**Lipid profiles of leaves and roots of wild-type, atg7 and atg9 Arabidopsis thaliana seedlings under nitrogen-replete and nitrogen-starved conditions**

Arabidopsis thaliana seedlings (Col-0 background) were germinated on agar plates and then transferred to hydroponic culture; 1 day after transfer, half were moved to medium without nitrogen for the last 3 days, a condition that induces autophagy. Wild type was compared with atg7 and atg9 mutants, which cannot carry out autophagy: ATG7 is the E1-like enzyme needed to attach ATG8 to lipid during autophagosome formation, and ATG9 is a membrane protein that delivers lipid to the growing autophagosome. Despite this direct role of ATG9 in lipid delivery, the study detected no significant lipid changes in atg9, whereas atg7 altered a limited number of lipid species, mostly under nitrogen starvation. Leaves and roots were harvested separately and their glycerolipids, including the chloroplast galactolipids MGDG and DGDG and the main phospholipid classes, were measured by direct-infusion tandem mass spectrometry and expressed per dry weight.

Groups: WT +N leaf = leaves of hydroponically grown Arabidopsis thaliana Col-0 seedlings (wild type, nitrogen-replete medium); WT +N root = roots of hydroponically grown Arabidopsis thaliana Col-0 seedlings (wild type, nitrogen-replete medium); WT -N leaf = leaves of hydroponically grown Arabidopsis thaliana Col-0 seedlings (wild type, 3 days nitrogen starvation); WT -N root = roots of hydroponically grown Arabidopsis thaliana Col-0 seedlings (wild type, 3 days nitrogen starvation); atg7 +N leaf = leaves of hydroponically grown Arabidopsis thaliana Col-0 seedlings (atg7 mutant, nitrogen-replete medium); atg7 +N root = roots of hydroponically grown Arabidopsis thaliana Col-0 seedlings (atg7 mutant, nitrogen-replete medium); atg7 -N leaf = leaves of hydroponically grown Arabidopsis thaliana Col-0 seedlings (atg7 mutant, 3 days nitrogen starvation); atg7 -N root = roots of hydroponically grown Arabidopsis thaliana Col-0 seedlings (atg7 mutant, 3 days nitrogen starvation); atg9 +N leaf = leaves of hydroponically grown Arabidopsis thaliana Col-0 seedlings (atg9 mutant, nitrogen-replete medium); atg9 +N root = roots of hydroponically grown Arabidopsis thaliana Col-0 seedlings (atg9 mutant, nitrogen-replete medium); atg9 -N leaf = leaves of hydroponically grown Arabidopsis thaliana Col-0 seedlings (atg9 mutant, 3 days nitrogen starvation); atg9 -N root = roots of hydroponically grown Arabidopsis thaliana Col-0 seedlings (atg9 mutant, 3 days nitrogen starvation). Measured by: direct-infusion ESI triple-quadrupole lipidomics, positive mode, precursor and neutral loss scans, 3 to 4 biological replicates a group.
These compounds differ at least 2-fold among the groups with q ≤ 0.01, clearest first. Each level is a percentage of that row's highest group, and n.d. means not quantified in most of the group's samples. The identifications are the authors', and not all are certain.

Metabolite,WT +N leaf,WT +N root,WT -N leaf,WT -N root,atg7 +N leaf,atg7 +N root,atg7 -N leaf,atg7 -N root,atg9 +N leaf,atg9 +N root,atg9 -N leaf,atg9 -N root
MGDG 34:5,98,1,56,<1,96,<1,50,1,100,1,45,<1
MGDG 34:6,100,1,50,1,92,1,45,1,93,1,43,1
PG 34:4,90,2,44,<1,91,2,40,<1,100,2,35,<1
MGDG 34:4,95,1,46,<1,99,<1,39,1,100,<1,38,<1
MGDG 34:3,97,1,39,1,96,1,32,<1,100,2,30,1
DGDG 34:6,86,1,75,2,88,1,84,2,100,1,89,<1
DGDG 34:5,93,1,85,<1,79,1,81,2,93,1,100,<1
PG 32:1,89,5,44,3,100,3,39,2,94,6,34,2
DGDG 34:3,99,5,73,6,91,4,58,5,100,4,71,7
DGDG 36:6,100,7,77,6,89,6,66,5,93,7,64,6
MGDG 36:6,100,8,50,6,82,7,28,6,97,9,29,5
DGDG 34:4,82,3,75,7,88,6,77,5,85,4,100,2
DGDG 36:5,80,8,88,8,63,6,81,10,72,7,100,8
DGDG 34:2,95,5,92,4,94,4,72,8,89,6,100,7
MGDG 36:5,100,11,68,9,80,8,41,8,92,11,52,8
PI 34:1,20,69,12,91,24,70,13,92,18,76,8,100
DGDG 34:1,65,3,74,11,100,5,62,6,92,3,59,9
DGDG 36:4,71,10,80,11,68,10,79,15,73,14,100,16
MGDG 36:4,100,15,71,13,86,13,46,13,92,15,55,13
PG 34:3,96,16,60,19,96,19,55,14,100,23,53,19
PE 34:1,15,66,11,98,18,60,11,68,18,85,8,100
DGDG 36:3,81,9,84,22,100,16,77,17,99,13,80,21
PG 34:1,100,17,79,23,97,13,69,21,91,19,65,31
PS 34:1,14,57,5,67,12,50,12,68,21,42,19,100
MGDG 34:1,89,16,29,5,74,7,23,19,100,5,22,4
PS 42:3,41,82,24,84,36,76,23,60,45,100,16,89
PE 42:2,31,100,26,82,38,70,15,47,36,71,16,67
PI 32:3,52,13,40,16,61,22,26,22,100,17,21,10
PA 34:1,25,61,15,100,27,71,13,75,24,63,15,97
PE 32:2,25,87,18,85,33,83,17,57,15,100,10,54
PE 32:1,12,63,14,65,21,86,20,63,12,100,13,50
PE 34:4,26,74,17,52,29,96,16,60,26,100,11,44
PA 36:2,25,70,10,95,38,89,26,87,34,80,19,100
MGDG 36:3,100,16,57,18,94,14,31,22,66,17,43,26
PS 42:4,46,69,18,74,31,74,14,50,54,100,13,62
PE 36:3,35,89,22,76,36,78,34,77,39,100,29,93
PE 42:3,35,87,14,93,32,89,17,50,40,100,17,65
PS 34:4,95,10,35,10,60,20,45,14,100,20,30,10
PG 34:2,84,30,56,29,86,28,53,25,100,35,53,26
PS 36:5,35,97,24,79,42,76,22,86,35,100,19,94
PC 36:1,36,61,17,85,49,74,26,100,37,64,20,98
PG 32:0,91,35,100,34,72,32,68,24,78,45,76,31
PE 36:2,43,86,23,94,55,81,26,87,56,80,29,100
PI 36:3,56,69,30,85,74,86,37,100,59,80,28,94
LPG 18:2,23,73,14,66,28,100,28,51,62,90,5,54
LPC 18:1,21,61,20,61,19,86,20,100,19,58,13,45
PE 36:6,31,63,22,67,31,79,24,57,35,100,22,77
PS 36:6,30,58,14,44,28,60,14,66,22,100,17,67
PS 36:4,51,91,23,72,37,76,20,72,52,100,24,81
PS 40:3,39,71,31,98,36,59,31,73,41,75,24,100
PA 34:4,30,100,20,77,50,95,10,53,30,90,42,100
PC 34:1,38,75,25,96,48,78,31,85,47,92,25,100
PE 38:4,100,35,49,11,62,30,31,20,85,17,36,15
PS 38:2,87,30,60,31,100,25,53,23,93,28,54,32
PS 38:4,100,24,56,26,68,26,38,30,64,28,36,16
PA 34:3,38,92,33,80,24,100,35,73,41,83,36,76
PC 36:2,43,77,26,100,53,79,36,91,49,90,27,91
PE 36:5,47,80,28,73,43,86,38,61,51,100,32,77
PI 36:2,54,65,32,92,74,82,39,100,70,76,32,95
PE 34:3,40,72,35,75,44,85,38,61,47,100,32,78
PC 40:5,39,71,25,76,33,87,31,47,44,100,20,76
PI 36:4,58,83,35,87,89,98,55,96,79,100,38,95
PE 40:2,38,85,32,100,44,72,32,73,38,86,28,97
PC 40:2,34,83,24,90,52,85,38,84,44,71,25,100
LPC 16:0,30,71,21,45,17,100,37,71,33,84,17,37
PS 42:2,49,93,33,87,50,87,37,61,60,100,31,90
PI 32:1,25,80,17,57,37,98,21,62,51,100,17,60
PI 36:5,51,69,34,64,60,86,51,76,62,100,32,65
PA 36:3,36,86,33,97,48,90,28,96,41,72,40,100
PC 36:3,57,85,35,89,73,89,47,93,65,100,37,99
PE 36:4,57,96,32,76,60,87,46,66,61,100,41,75
PE 38:5,95,47,67,29,100,12,33,13,37,24,35,15
PA 36:5,40,100,35,81,38,95,30,73,43,82,32,68
PE 32:3,47,64,30,64,13,68,16,55,26,100,21,60
PG 36:3,54,39,28,76,36,54,16,56,48,44,27,100
PC 34:4,48,56,30,52,41,79,35,57,47,100,30,54
PA 36:6,42,86,36,76,38,100,29,88,45,77,28,56
PC 38:5,100,35,69,33,76,35,48,31,79,38,39,33
PS 34:3,57,72,35,70,48,68,41,63,56,100,30,75
PA 34:2,46,100,34,83,32,91,34,67,50,81,43,75
PE 34:2,49,82,39,71,49,82,42,57,64,100,37,70
PE 40:3,28,93,39,99,21,40,37,87,18,90,21,100
PC 36:6,57,59,38,63,56,87,46,60,62,100,33,70
PA 36:4,45,100,33,94,51,85,39,82,47,77,41,79
PS 38:3,93,30,61,47,100,32,45,29,96,47,40,47
PG 36:6,100,26,42,22,72,36,33,30,70,60,33,24
LPC 18:3,56,87,26,64,32,89,40,96,74,100,32,65
PG 36:2,45,87,23,100,62,52,42,97,69,59,30,92
PI 36:6,88,34,49,37,100,52,67,41,87,51,38,37
PI 34:4,75,57,38,59,85,100,57,85,89,65,27,59
PC 34:3,50,63,44,67,47,88,48,66,54,100,40,75
PS 36:3,79,76,45,87,86,86,42,68,71,100,34,99
PI 34:3,60,73,54,67,65,100,62,75,65,100,47,77
PC 40:4,53,81,36,73,62,100,46,64,66,100,39,75
PC 36:5,62,72,43,69,70,95,54,74,74,100,43,72
PS 34:2,69,85,45,75,76,82,45,62,77,100,41,78
PC 38:2,48,66,37,58,53,100,38,76,50,88,39,61
PC 38:4,100,42,66,42,82,62,56,60,75,58,42,34
LPC 18:2,51,83,39,74,38,73,45,96,56,100,41,65
PC 36:4,70,85,47,74,90,89,61,87,89,100,52,78
PC 34:2,57,74,44,68,64,83,54,66,71,100,47,67
PC 32:0,44,88,63,75,53,100,46,63,43,99,58,58
PS 40:2,58,88,48,100,61,76,52,70,63,81,46,96

The chloroplast lipids MGDG 34:6, MGDG 34:5 and PG 34:4 (species carrying 16-carbon plastid acyl chains) are essentially leaf-specific and fall to about half in leaves after nitrogen starvation, whereas DGDG in leaves changes far less. Roots are instead relatively rich in PE, PS, PI and PA species, including PS with very long combined chains such as PS 42:3. Differences between genotypes within a tissue and treatment are small beside the tissue and nitrogen effects, so single-group peaks among the mutants should not be overread.